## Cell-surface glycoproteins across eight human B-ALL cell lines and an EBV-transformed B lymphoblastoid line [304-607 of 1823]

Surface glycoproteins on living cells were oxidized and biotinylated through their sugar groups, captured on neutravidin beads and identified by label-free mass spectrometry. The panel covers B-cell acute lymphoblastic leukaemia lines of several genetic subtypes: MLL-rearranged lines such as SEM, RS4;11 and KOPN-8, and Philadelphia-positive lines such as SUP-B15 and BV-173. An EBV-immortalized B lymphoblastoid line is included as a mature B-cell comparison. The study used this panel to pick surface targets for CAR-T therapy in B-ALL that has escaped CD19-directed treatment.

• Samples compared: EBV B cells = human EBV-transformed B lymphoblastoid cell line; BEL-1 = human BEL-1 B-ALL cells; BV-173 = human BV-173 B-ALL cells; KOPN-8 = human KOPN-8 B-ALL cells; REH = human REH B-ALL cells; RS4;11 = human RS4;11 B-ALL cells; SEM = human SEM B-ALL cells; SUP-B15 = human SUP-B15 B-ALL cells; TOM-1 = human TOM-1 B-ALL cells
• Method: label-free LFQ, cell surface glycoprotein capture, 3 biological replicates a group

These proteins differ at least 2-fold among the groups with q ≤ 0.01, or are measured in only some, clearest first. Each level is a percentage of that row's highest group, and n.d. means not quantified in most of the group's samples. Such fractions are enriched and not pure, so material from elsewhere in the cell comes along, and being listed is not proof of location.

gene,protein,EBV B cells,BEL-1,BV-173,KOPN-8,REH,RS4;11,SEM,SUP-B15,TOM-1
DOCK8,Dedicator of cytokinesis protein 8,100,88,56,71,20,6,41,78,48
PPIP5K2,Inositol hexakisphosphate and diphosphoinositol-pentakisphosphate kinase 2,n.d.,9,6,19,n.d.,3,n.d.,3,100
NDRG3,Protein NDRG3,7,17,100,n.d.,28,9,25,12,98
GOLIM4,Golgi integral membrane protein 4,63,6,43,15,5,21,68,100,65
ATP2B1,Plasma membrane calcium-transporting ATPase 1,38,22,57,7,10,18,100,29,20
CD274,Programmed cell death 1 ligand 1,100,3,n.d.,n.d.,n.d.,n.d.,n.d.,2,n.d.
SPN,Leukosialin,12,40,39,20,23,12,98,49,100
PLXNA3,Plexin-A3,9,100,8,12,80,25,62,31,47
ADAM22,Disintegrin and metalloproteinase domain-containing protein 22,13,22,13,8,51,13,64,24,100
ADAM15,Disintegrin and metalloproteinase domain-containing protein 15,4,23,12,31,35,49,47,12,100
SERINC5,Serine incorporator 5,4,n.d.,n.d.,n.d.,51,100,27,22,43
ATP5F1B,"ATP synthase F(1) complex subunit beta, mitochondrial",68,32,20,29,21,100,17,26,16
NUCB1,Nucleobindin-1,100,4,43,51,77,51,15,20,33
ULBP3,UL16-binding protein 3,n.d.,n.d.,n.d.,n.d.,100,4,n.d.,n.d.,n.d.
SLC2A9,"Solute carrier family 2, facilitated glucose transporter member 9",n.d.,6,5,n.d.,n.d.,n.d.,7,n.d.,100
SUCLA2,"Succinate--CoA ligase [ADP-forming] subunit beta, mitochondrial",100,34,26,7,23,77,10,20,30
SLAMF6,SLAM family member 6,100,9,3,10,n.d.,n.d.,3,n.d.,n.d.
ITGA4,Integrin alpha-4,26,12,34,44,80,64,90,52,100
SLC29A1,Equilibrative nucleoside transporter 1,42,26,21,32,100,45,36,5,9
RPL35A,Large ribosomal subunit protein eL33,8,86,15,100,7,9,8,13,14
JAK1,Tyrosine-protein kinase JAK1,7,50,13,94,73,19,90,100,81
TNFRSF13C,Tumor necrosis factor receptor superfamily member 13C,33,10,44,65,17,10,100,12,94
RCN2,Reticulocalbin-2,7,29,18,23,17,19,34,47,100
SCARB1,Scavenger receptor class B member 1,24,37,31,8,44,13,44,39,100
LAT2,Linker for activation of T-cells family member 2,7,10,23,n.d.,21,4,92,100,43
INSR,Insulin receptor,19,16,18,9,100,20,24,21,29
ATP7A,Copper-transporting ATPase 1,25,15,14,39,92,36,92,25,100
UBASH3B,Ubiquitin-associated and SH3 domain-containing protein B,5,33,29,62,62,64,100,8,78
SELPLG,P-selectin glycoprotein ligand 1,100,2,n.d.,n.d.,n.d.,n.d.,n.d.,n.d.,n.d.
ANXA2/ANXA2P2,Annexin A2,38,8,74,61,47,35,100,99,92
COX5A,"Cytochrome c oxidase subunit 5A, mitochondrial",51,11,100,2,27,37,38,49,30
GALNT2,Polypeptide N-acetylgalactosaminyltransferase 2,4,4,47,4,24,8,41,100,27
PRDX2,Peroxiredoxin-2,30,56,27,100,77,78,9,58,50
HLA-B,"HLA class I histocompatibility antigen, B alpha chain",71,10,18,33,70,10,100,100,46
IGSF8,Immunoglobulin superfamily member 8,12,49,11,41,100,31,68,15,71
LAX1,Lymphocyte transmembrane adapter 1,41,8,n.d.,n.d.,6,n.d.,n.d.,30,100
GCDH,"Glutaryl-CoA dehydrogenase, mitochondrial",85,25,7,22,14,100,13,n.d.,10
AGK,"Acylglycerol kinase, mitochondrial",100,29,73,12,21,56,n.d.,15,10
NRXN2,Neurexin-2-beta,n.d.,n.d.,n.d.,n.d.,100,2,n.d.,n.d.,10
PTK2B,Protein-tyrosine kinase 2-beta,31,100,7,32,12,16,23,8,34
SLC7A3,Cationic amino acid transporter 3,n.d.,n.d.,n.d.,10,100,17,70,n.d.,n.d.
STAT1,Signal transducer and activator of transcription 1-alpha/beta,100,16,12,39,5,4,7,10,33
NGFR,Tumor necrosis factor receptor superfamily member 16,n.d.,n.d.,n.d.,7,28,10,n.d.,100,n.d.
RPL18A,Large ribosomal subunit protein eL20,57,100,26,68,32,63,12,21,27
SLC9A1,Sodium/hydrogen exchanger 1,28,10,32,28,50,26,78,57,100
CD46,Membrane cofactor protein,15,20,35,17,47,8,100,39,47
SLC7A1,High affinity cationic amino acid transporter 1,65,9,21,37,100,70,36,71,64
ATG9A,Autophagy-related protein 9A,8,n.d.,25,29,n.d.,5,33,30,100
BTK,Tyrosine-protein kinase BTK,30,100,46,62,10,18,18,15,15
CD74,HLA class II histocompatibility antigen gamma chain,31,14,25,12,12,6,31,53,100
PANX1,Pannexin-1,28,12,10,28,100,44,27,15,36
CPOX,"Oxygen-dependent coproporphyrinogen-III oxidase, mitochondrial",100,8,n.d.,n.d.,14,21,7,7,n.d.
PXDN,Peroxidasin homolog,4,3,27,19,7,61,24,100,98
INPP5D,"Phosphatidylinositol 3,4,5-trisphosphate 5-phosphatase 1",63,80,53,100,33,7,49,11,97
MRPL38,Large ribosomal subunit protein mL38,100,68,37,14,27,89,15,19,11
DSP,Desmoplakin,6,58,95,53,100,24,78,70,73
CNN2,Calponin-2,81,7,11,95,12,5,10,n.d.,100
ATP2B4,Plasma membrane calcium-transporting ATPase 4,12,37,34,23,79,25,80,100,87
SLC1A5,Neutral amino acid transporter B(0),9,17,19,35,72,38,100,28,45
ADAM17,Disintegrin and metalloproteinase domain-containing protein 17,15,58,26,69,89,37,88,37,100
UHRF1,E3 ubiquitin-protein ligase UHRF1,5,47,33,43,100,78,31,78,20
NOMO2/NOMO3,BOS complex subunit NOMO2,25,16,100,6,21,26,45,79,58
TUBB3,Tubulin beta-3 chain,18,8,18,42,13,100,21,7,n.d.
CLEC2B,C-type lectin domain family 2 member B,n.d.,11,36,n.d.,24,n.d.,100,15,18
HSD17B11,Estradiol 17-beta-dehydrogenase 11,12,51,100,74,33,17,36,92,33
SLC5A6,Sodium-dependent multivitamin transporter,70,8,17,17,100,32,21,19,15
H2BC14/H2BC15/H2BC9/…,Histone H2B type 1-M,12,17,36,6,22,100,95,30,20
H2AC20/H2AC18/H2AC14/…,Histone H2A type 2-C,10,10,38,7,27,74,100,21,11
ESYT2,Extended synaptotagmin-2,19,75,39,64,56,29,89,45,100
LMNA,Prelamin-A/C,100,n.d.,n.d.,n.d.,n.d.,2,n.d.,n.d.,n.d.
TRPM7,Transient receptor potential cation channel subfamily M member 7,16,22,21,11,36,10,100,58,42
GK/GK3,Glycerol kinase,36,24,43,26,10,19,39,25,100
DAGLB,Diacylglycerol lipase-beta,4,8,19,43,21,46,n.d.,100,45
ATP5F1C,"ATP synthase F(1) complex subunit gamma, mitochondrial",79,33,26,17,37,100,37,51,40
PPM1F,Protein phosphatase 1F,8,39,59,23,19,10,15,46,100
SUGP2,SURP and G-patch domain-containing protein 2,24,55,11,52,53,100,12,16,44
TMEM94,Transmembrane protein 94,27,63,11,n.d.,100,49,73,79,68
ADCY3,Adenylate cyclase type 3,4,35,17,64,57,15,74,43,100
SLC23A2,Solute carrier family 23 member 2,100,24,4,18,11,19,14,6,16
IGF2BP3,Insulin-like growth factor 2 mRNA-binding protein 3,19,100,44,11,18,n.d.,7,25,9
TUBA1C,Tubulin alpha-1C chain,100,n.d.,6,n.d.,73,42,9,n.d.,n.d.
RPS27A/UBB/UBC,Ubiquitin-ribosomal protein eS31 fusion protein,15,14,19,16,46,15,100,36,57
CALU,Calumenin,26,19,65,6,16,10,50,100,74
ANO1,Anoctamin-1,n.d.,n.d.,n.d.,n.d.,n.d.,n.d.,n.d.,100,2
TESC,Calcineurin B homologous protein 3,n.d.,n.d.,8,4,n.d.,4,n.d.,n.d.,100
SEC11A,Signal peptidase complex catalytic subunit SEC11A,41,100,17,63,23,41,n.d.,12,16
HLA-E,"HLA class I histocompatibility antigen, alpha chain E",52,10,28,23,25,11,53,100,88
MPP1,55 kDa erythrocyte membrane protein,n.d.,100,6,n.d.,42,10,n.d.,29,38
F11R,Junctional adhesion molecule A,27,53,25,30,67,14,83,74,100
ADCY7,Adenylate cyclase type 7,23,24,10,100,33,13,71,10,25
HSPE1,"10 kDa heat shock protein, mitochondrial",17,16,100,3,25,33,38,25,43
MYO1C,Unconventional myosin-Ic,100,5,n.d.,7,18,6,n.d.,n.d.,n.d.
L1CAM,Neural cell adhesion molecule L1,6,n.d.,n.d.,n.d.,n.d.,100,8,n.d.,n.d.
SMAGP,Small cell adhesion glycoprotein,7,n.d.,72,56,n.d.,29,100,75,29
KCNMA1,Calcium-activated potassium channel subunit alpha-1,100,n.d.,n.d.,n.d.,3,6,29,n.d.,n.d.
GALNT7,N-acetylgalactosaminyltransferase 7,23,4,33,5,11,4,24,39,100
SEMA4B,Semaphorin-4B,7,32,8,8,100,9,49,8,73
LSAMP,Limbic system-associated membrane protein,100,n.d.,n.d.,n.d.,n.d.,1,n.d.,n.d.,n.d.
PRDX1,Peroxiredoxin-1,11,25,28,31,29,37,38,81,100
MRPL47,Large ribosomal subunit protein uL29m,100,27,24,10,16,73,19,18,21
IL1RAP,Interleukin-1 receptor accessory protein,n.d.,14,12,27,100,11,25,12,48
DCBLD2,"Discoidin, CUB and LCCL domain-containing protein 2",7,4,6,n.d.,27,5,75,11,100
NSF,Vesicle-fusing ATPase,19,89,33,100,10,30,39,29,47
ICAM2,Intercellular adhesion molecule 2,13,92,20,31,70,37,100,24,86
SDCBP,Syntenin-1,10,100,29,9,40,25,11,27,74
FLRT3,Leucine-rich repeat transmembrane protein FLRT3,n.d.,n.d.,100,n.d.,8,n.d.,n.d.,3,n.d.
LRRC8A,Volume-regulated anion channel subunit LRRC8A,35,52,13,30,100,43,50,21,44
SIRPA,Tyrosine-protein phosphatase non-receptor type substrate 1,100,n.d.,n.d.,n.d.,15,7,55,n.d.,n.d.
PTPRD,Receptor-type tyrosine-protein phosphatase delta,n.d.,n.d.,n.d.,71,100,4,n.d.,n.d.,n.d.
HSPA1B/HSPA1A,Heat shock 70 kDa protein 1B,45,27,34,11,18,37,100,15,38
RAC1,Ras-related C3 botulinum toxin substrate 1,20,4,16,36,75,17,16,100,16
SPTBN1,"Spectrin beta chain, non-erythrocytic 1",39,18,46,15,85,55,31,100,52
PDIA4,Protein disulfide-isomerase A4,23,10,80,7,6,22,53,100,67
ACADSB,"Short/branched chain specific acyl-CoA dehydrogenase, mitochondrial",100,28,8,13,11,49,n.d.,10,n.d.
LMAN2,Vesicular integral-membrane protein VIP36,93,25,74,15,12,64,91,100,99
CNTNAP1,Contactin-associated protein 1,100,n.d.,n.d.,n.d.,n.d.,n.d.,n.d.,1,n.d.
RPL37A,Large ribosomal subunit protein eL43,65,61,20,100,40,53,25,14,18
BCKDHB,"2-oxoisovalerate dehydrogenase subunit beta, mitochondrial",100,14,8,n.d.,13,13,n.d.,n.d.,n.d.
TXN,Thioredoxin,46,16,38,8,24,40,41,100,39
CLEC11A,C-type lectin domain family 11 member A,n.d.,92,62,9,n.d.,25,100,57,57
ERBIN,Erbin,5,7,5,4,11,6,n.d.,100,11
RAB43,Ras-related protein Rab-43,16,58,13,100,n.d.,12,15,46,25
GALNT1,Polypeptide N-acetylgalactosaminyltransferase 1,45,14,75,10,19,24,45,100,97
RPL7,Large ribosomal subunit protein uL30,14,100,29,99,15,27,14,14,15
CAT,Catalase,7,21,73,28,39,34,33,69,100
DDOST,Dolichyl-diphosphooligosaccharide--protein glycosyltransferase 48 kDa subunit,31,23,100,8,36,30,36,58,58
ACTC1/ACTA1,"Actin, alpha cardiac muscle 1",100,8,15,24,25,59,12,22,84
PDHB,"Pyruvate dehydrogenase E1 component subunit beta, mitochondrial",74,46,34,100,10,77,22,35,36
NR3C1,Glucocorticoid receptor,7,100,56,27,n.d.,n.d.,32,26,88
CD200,OX-2 membrane glycoprotein,95,n.d.,n.d.,5,100,n.d.,n.d.,n.d.,25
CSTB,Cystatin-B,n.d.,n.d.,52,9,n.d.,5,n.d.,19,100
SLC25A20,Mitochondrial carnitine/acylcarnitine carrier protein,78,100,42,17,13,41,23,14,12
PIEZO1,Piezo-type mechanosensitive ion channel component 1,16,53,30,26,30,17,42,52,100
EMILIN1,EMILIN-1,n.d.,n.d.,8,n.d.,n.d.,100,25,18,62
ULBP2/RAET1L/RAET1G,UL16-binding protein 2,n.d.,n.d.,n.d.,8,100,n.d.,n.d.,n.d.,23
RAB1A,Ras-related protein Rab-1A,29,56,16,100,10,19,13,16,14
IL21R,Interleukin-21 receptor,10,16,7,18,n.d.,n.d.,100,25,90
IL10RB,Interleukin-10 receptor subunit beta,41,47,14,62,100,8,84,36,78
MYO18A,Unconventional myosin-XVIIIa,17,74,30,67,100,63,33,95,39
RPL32,Large ribosomal subunit protein eL32,64,98,25,100,47,62,15,55,37
RCN1,Reticulocalbin-1,19,24,100,4,7,12,55,77,66
OAS2,2'-5'-oligoadenylate synthase 2,28,60,12,100,12,7,12,30,43
CD93,Complement component C1q receptor,11,n.d.,n.d.,n.d.,100,9,26,19,12
AAAS,Aladin,30,90,26,63,21,100,15,14,18
RPS6KA3,Ribosomal protein S6 kinase alpha-3,11,66,16,100,n.d.,7,26,n.d.,n.d.
ANKH,Mineralization regulator ANKH,33,32,100,5,16,31,65,27,42
MDN1,Midasin,100,69,62,73,6,38,52,26,23
RNF149,E3 ubiquitin-protein ligase RNF149,25,42,20,22,100,13,72,38,66
NPEPPS,Puromycin-sensitive aminopeptidase,100,86,11,72,33,39,11,16,35
HLA-DMB,"HLA class II histocompatibility antigen, DM beta chain",100,n.d.,27,n.d.,18,9,n.d.,81,85
CCDC47,PAT complex subunit CCDC47,54,8,100,8,26,25,23,51,18
PYCR2,Pyrroline-5-carboxylate reductase 2,59,15,100,24,9,33,97,43,23
SLITRK4,SLIT and NTRK-like protein 4,n.d.,n.d.,n.d.,n.d.,2,n.d.,100,n.d.,n.d.
CD83,CD83 antigen,100,n.d.,n.d.,n.d.,4,10,4,n.d.,n.d.
MAPRE2,Microtubule-associated protein RP/EB family member 2,10,80,100,84,22,14,26,36,37
RHBDF2,Inactive rhomboid protein 2,n.d.,n.d.,9,n.d.,31,22,100,19,16
WASF2,Actin-binding protein WASF2,15,17,12,n.d.,48,9,77,100,64
ARL1,ADP-ribosylation factor-like protein 1,100,71,15,67,55,41,36,26,36
NOTCH1,Neurogenic locus notch homolog protein 1,26,29,15,15,100,50,34,6,25
IGLL1,Immunoglobulin lambda-like polypeptide 1,n.d.,22,46,11,19,60,15,100,50
CD19,B-lymphocyte antigen CD19,16,13,27,32,15,22,100,31,14
SFXN3,Sideroflexin-3,17,13,56,17,16,33,100,58,51
DHCR7,7-dehydrocholesterol reductase,100,n.d.,36,12,37,61,39,30,37
TAMM41,"Phosphatidate cytidylyltransferase, mitochondrial",41,n.d.,10,17,20,100,12,26,16
ACTG1,"Actin, cytoplasmic 2",92,52,21,100,25,39,12,19,24
FAM3C,Protein FAM3C,44,7,53,11,13,15,86,100,59
BTN3A2,Butyrophilin subfamily 3 member A2,27,n.d.,35,35,57,7,51,86,100
HADHB,"Trifunctional enzyme subunit beta, mitochondrial",71,85,26,100,22,88,25,19,36
ABCC4,ATP-binding cassette sub-family C member 4,100,35,14,32,44,81,67,72,41
KIF22,Kinesin-like protein KIF22,14,100,72,100,19,49,41,21,16
POGLUT3,Protein O-glucosyltransferase 3,4,n.d.,6,n.d.,n.d.,n.d.,8,100,47
SLC25A6,ADP/ATP translocase 3,100,63,37,41,43,88,35,47,21
SLC25A22,Mitochondrial glutamate carrier 1,43,59,100,27,42,71,29,36,13
CDK6,Cyclin-dependent kinase 6,12,100,11,46,41,5,22,14,10
SLC6A9,Sodium- and chloride-dependent glycine transporter 1,12,16,21,14,19,50,72,100,89
RPS5,Small ribosomal subunit protein uS7,99,22,28,40,100,86,17,32,30
TMEM30A,Cell cycle control protein 50A,22,39,23,41,45,16,80,46,100
GNAI1,Guanine nucleotide-binding protein G(i) subunit alpha-1,n.d.,n.d.,n.d.,34,34,10,100,55,42
HK1,Hexokinase-1,59,47,11,28,45,100,39,8,28
IQSEC1,IQ motif and SEC7 domain-containing protein 1,n.d.,2,n.d.,3,n.d.,n.d.,100,n.d.,n.d.
RFTN1,Raftlin,64,20,45,100,23,14,28,27,99
SORL1,Sortilin-related receptor,36,14,11,9,5,7,13,43,100
ATP1A1,Sodium/potassium-transporting ATPase subunit alpha-1,94,22,23,19,98,25,100,41,64
SSR4,Translocon-associated protein subunit delta,100,55,53,78,23,66,14,20,35
SERPINB1,Leukocyte elastase inhibitor,n.d.,n.d.,11,n.d.,n.d.,n.d.,9,38,100
EMD,Emerin,59,100,17,13,43,57,30,16,21
RPL13A,Large ribosomal subunit protein uL13,48,100,41,94,31,46,19,21,27
CXCR4,C-X-C chemokine receptor type 4,8,42,38,22,100,18,65,63,23
NELFB,Negative elongation factor B,11,91,26,100,11,14,16,13,15
JCHAIN,Immunoglobulin J chain,69,n.d.,100,2,n.d.,3,n.d.,n.d.,n.d.
NOC2L,Nucleolar complex protein 2 homolog,79,40,39,31,48,100,22,27,16
PALS2,Protein PALS2,8,n.d.,50,35,38,40,12,100,23
PIK3AP1,Phosphoinositide 3-kinase adapter protein 1,16,100,40,27,61,7,26,n.d.,26
BTN2A1,Butyrophilin subfamily 2 member A1,18,36,34,27,54,23,62,100,97
WARS1,"Tryptophan--tRNA ligase, cytoplasmic",100,12,41,14,9,12,11,37,39
NAP1L1,Nucleosome assembly protein 1-like 1,38,35,26,12,100,68,36,54,43
ARHGAP17,Rho GTPase-activating protein 17,100,4,11,12,7,6,9,6,10
DNAJB6,DnaJ homolog subfamily B member 6,12,87,17,38,25,25,100,33,31
LPCAT1,Lysophosphatidylcholine acyltransferase 1,82,36,46,14,43,100,15,12,19
TNFSF9,Tumor necrosis factor ligand superfamily member 9,100,n.d.,n.d.,n.d.,5,n.d.,n.d.,n.d.,n.d.
SEMA4D,Semaphorin-4D,51,6,37,81,83,5,82,100,62
MSN,Moesin,22,27,28,34,63,23,48,65,100
SLC19A1,Reduced folate transporter,16,20,9,24,100,11,27,17,18
TMCO1,Calcium load-activated calcium channel,31,n.d.,36,n.d.,8,100,18,16,15
HSP90B1,Endoplasmin,42,19,88,14,16,28,34,100,80
MRC1,Macrophage mannose receptor 1,n.d.,n.d.,9,n.d.,n.d.,n.d.,n.d.,27,100
DPYSL2,Dihydropyrimidinase-related protein 2,20,41,18,27,68,36,44,31,100
SLC38A1,Sodium-coupled neutral amino acid symporter 1,100,10,24,82,54,31,48,28,45
SLC39A14,Metal cation symporter ZIP14,43,27,10,27,100,58,21,8,33
MAN2A1,Alpha-mannosidase 2,2,n.d.,24,n.d.,9,5,45,100,31
TSPAN33,Tetraspanin-33,100,n.d.,n.d.,n.d.,37,11,n.d.,n.d.,n.d.
RAB8A,Ras-related protein Rab-8A,42,97,50,100,26,11,31,26,20
CNNM4,Metal transporter CNNM4,48,27,14,30,100,26,49,44,50
MYADM,Myeloid-associated differentiation marker,18,12,44,10,100,17,37,35,53
CALM1,Calmodulin,7,29,89,34,68,n.d.,100,75,39
NDUFA13,NADH dehydrogenase [ubiquinone] 1 alpha subcomplex subunit 13,84,100,41,53,33,89,23,20,31
PLXNB1,Plexin-B1,18,21,42,59,56,100,87,42,76
MGAT2,"Alpha-1,6-mannosyl-glycoprotein 2-beta-N-acetylglucosaminyltransferase",84,14,100,22,30,26,47,98,87
PPIB,Peptidyl-prolyl cis-trans isomerase B,46,17,100,n.d.,8,24,32,39,39
STK10,Serine/threonine-protein kinase 10,14,9,48,35,10,10,79,49,100
DIAPH1,Protein diaphanous homolog 1,26,22,17,42,100,7,35,27,22
SLC16A1,Monocarboxylate transporter 1,15,33,50,24,47,23,77,100,61
FCGR2C,Low affinity immunoglobulin gamma Fc region receptor II-c,100,n.d.,n.d.,7,n.d.,n.d.,n.d.,n.d.,n.d.
ICOSLG,ICOS ligand,35,28,73,17,50,6,46,40,100
TKT,Transketolase,9,100,39,56,10,10,31,27,34
FANCI,Fanconi anemia group I protein,38,100,32,78,51,19,57,11,18
LDLR,Low-density lipoprotein receptor,20,14,3,13,100,5,29,10,45
TOP1,DNA topoisomerase 1,24,9,100,14,27,26,24,69,15
HLA-G,"HLA class I histocompatibility antigen, alpha chain G",n.d.,n.d.,n.d.,n.d.,8,n.d.,19,100,43
TMC6,Transmembrane channel-like protein 6,52,23,18,36,10,22,100,32,43
XPO7,Exportin-7,53,99,26,100,39,80,21,13,34
G6PD,Glucose-6-phosphate 1-dehydrogenase,21,100,16,13,8,20,7,3,10
PSME2,Proteasome activator complex subunit 2,67,19,45,24,69,29,76,74,100
MOGS,Mannosyl-oligosaccharide glucosidase,29,25,83,6,12,14,34,86,100
SELL,L-selectin,10,28,n.d.,6,100,n.d.,17,14,11
GYPC,Glycophorin-C,17,13,23,36,53,34,42,44,100
CORO1A,Coronin-1A,35,21,32,30,17,16,45,29,100
SLC1A4,Neutral amino acid transporter A,14,29,22,83,45,35,100,49,60
FIBP,Acidic fibroblast growth factor intracellular-binding protein,20,47,24,14,91,19,59,100,60
CYC1,"Cytochrome c1, heme protein, mitochondrial",25,27,100,7,14,25,51,9,25
MSH2,DNA mismatch repair protein Msh2,40,84,35,100,76,9,59,32,58
TBXA2R,Thromboxane A2 receptor,n.d.,n.d.,100,n.d.,n.d.,n.d.,10,47,19
ATL3,Atlastin-3,47,95,35,100,43,40,48,29,22
LYN,Tyrosine-protein kinase Lyn,23,100,61,77,12,27,92,50,66
RP2,Protein XRP2,n.d.,13,n.d.,18,41,n.d.,n.d.,n.d.,100
RNF213,E3 ubiquitin-protein ligase RNF213,95,38,57,77,76,10,24,54,100
VDAC1,Non-selective voltage-gated ion channel VDAC1,59,32,100,17,16,74,24,47,49
TMEM154,Transmembrane protein 154,40,n.d.,100,18,n.d.,n.d.,5,n.d.,n.d.
KIFC1,Kinesin-like protein KIFC1,17,78,47,100,44,41,52,24,n.d.
VDAC3,Non-selective voltage-gated ion channel VDAC3,30,26,100,19,21,59,21,34,57
SLFN11,Schlafen family member 11,7,32,31,100,15,15,21,18,9
EFHD2,EF-hand domain-containing protein D2,25,100,33,63,16,11,26,10,27
NTPCR,Cancer-related nucleoside-triphosphatase,40,100,n.d.,19,31,16,25,42,76
LAS1L,Ribosomal biogenesis protein LAS1L,50,25,16,15,28,100,32,14,10
TXNDC5,Thioredoxin domain-containing protein 5,51,5,53,8,13,15,18,100,51
GNA13,Guanine nucleotide-binding protein subunit alpha-13,8,33,27,43,99,44,19,100,48
TRAP1,"Heat shock protein 75 kDa, mitochondrial",31,19,100,9,26,41,31,20,27
NNT,"NAD(P) transhydrogenase, mitochondrial",20,55,77,22,16,57,20,100,49
NLRX1,NLR family member X1,15,31,16,10,9,14,8,21,100
JAK3,Tyrosine-protein kinase JAK3,100,61,n.d.,24,27,14,19,17,n.d.
IPO5,Importin-5,100,79,35,86,98,73,14,42,34
SLC25A4,ADP/ATP translocase 1,100,n.d.,12,10,n.d.,37,n.d.,n.d.,n.d.
OXSR1,Serine/threonine-protein kinase OSR1,43,64,79,100,n.d.,14,34,26,61
UNC45A,Protein unc-45 homolog A,28,100,53,58,27,37,11,n.d.,19
TNFRSF10A,Tumor necrosis factor receptor superfamily member 10A,100,n.d.,n.d.,n.d.,31,11,29,n.d.,n.d.
DAG1,Dystroglycan 1,16,24,41,30,45,29,92,41,100
PFKM,"ATP-dependent 6-phosphofructokinase, muscle type",62,100,61,67,53,76,11,29,47
PPP1CC,Serine/threonine-protein phosphatase PP1-gamma catalytic subunit,48,100,32,41,39,92,21,15,25
SLC25A5,ADP/ATP translocase 2,99,100,52,26,62,72,40,37,23
BMPR2,Bone morphogenetic protein receptor type-2,45,100,15,n.d.,47,37,30,62,54
ITGAM,Integrin alpha-M,100,n.d.,n.d.,3,33,n.d.,n.d.,n.d.,n.d.
OPA1,"Dynamin-like GTPase OPA1, mitochondrial",26,53,100,64,29,42,32,29,45
MAGT1,Dolichyl-diphosphooligosaccharide--protein glycosyltransferase subunit MAGT1,34,26,59,8,32,30,26,100,66
RPL24,Large ribosomal subunit protein eL24,99,48,56,19,77,89,100,50,83
ABCC1,Multidrug resistance-associated protein 1,52,16,26,31,64,42,65,43,100
CDK2,Cyclin-dependent kinase 2,68,82,15,100,19,17,19,19,16
ARL8B,ADP-ribosylation factor-like protein 8B,100,30,17,28,26,85,18,23,40
KIAA2013,Uncharacterized protein KIAA2013,13,9,16,14,n.d.,9,14,100,47
IGF2R,Cation-independent mannose-6-phosphate receptor,38,23,100,56,31,62,93,41,67
SPATS2L,SPATS2-like protein,n.d.,n.d.,20,n.d.,n.d.,n.d.,6,5,100
HSPD1,"60 kDa heat shock protein, mitochondrial",23,24,100,16,13,37,38,52,38
SLC2A1,"Solute carrier family 2, facilitated glucose transporter member 1",100,17,47,69,82,9,72,70,64
TFAM,"Transcription factor A, mitochondrial",22,35,100,6,14,32,61,78,75
BDH1,"D-beta-hydroxybutyrate dehydrogenase, mitochondrial",53,100,71,45,23,39,29,35,46
PTPN6,Tyrosine-protein phosphatase non-receptor type 6,17,24,21,20,12,10,100,11,32
DAAM1,Disheveled-associated activator of morphogenesis 1,12,15,11,100,n.d.,n.d.,20,n.d.,17
NUP160,Nuclear pore complex protein Nup160,65,69,24,55,34,100,31,21,18
APP,Amyloid-beta precursor protein,24,42,63,n.d.,87,20,67,100,68
DARS1,"Aspartate--tRNA ligase, cytoplasmic",50,56,45,100,33,38,22,27,23
PRPF31,U4/U6 small nuclear ribonucleoprotein Prp31,25,73,69,100,25,19,16,22,26
TNFRSF10B,Tumor necrosis factor receptor superfamily member 10B,78,n.d.,n.d.,18,100,38,22,84,94
MAP4K4,Mitogen-activated protein kinase kinase kinase kinase 4,15,25,10,31,37,25,31,100,38
PPP1CA,Serine/threonine-protein phosphatase PP1-alpha catalytic subunit,59,91,20,88,49,100,22,30,33
NUP155,Nuclear pore complex protein Nup155,31,42,38,16,20,100,16,7,19
ORAI1,Calcium release-activated calcium channel protein 1,57,67,42,35,72,15,100,98,71
ZNF813,Zinc finger protein 813,n.d.,71,n.d.,100,26,6,36,n.d.,n.d.
CLN6,Ceroid-lipofuscinosis neuronal protein 6,26,100,38,54,22,19,33,n.d.,50
NCAM2,Neural cell adhesion molecule 2,n.d.,n.d.,n.d.,n.d.,100,11,n.d.,n.d.,n.d.
SLC6A6,Sodium- and chloride-dependent taurine transporter,23,22,13,57,100,21,13,18,27
ATP11A,Phospholipid-transporting ATPase IH,27,22,18,12,100,13,26,87,59
TLR1,Toll-like receptor 1,35,15,11,25,100,n.d.,21,25,16
SERINC3,Serine incorporator 3,45,21,n.d.,12,100,31,n.d.,n.d.,10
OGDH,2-oxoglutarate dehydrogenase complex component E1,85,10,84,17,64,85,40,100,79
DGKA,Diacylglycerol kinase alpha,24,15,n.d.,100,n.d.,n.d.,n.d.,n.d.,10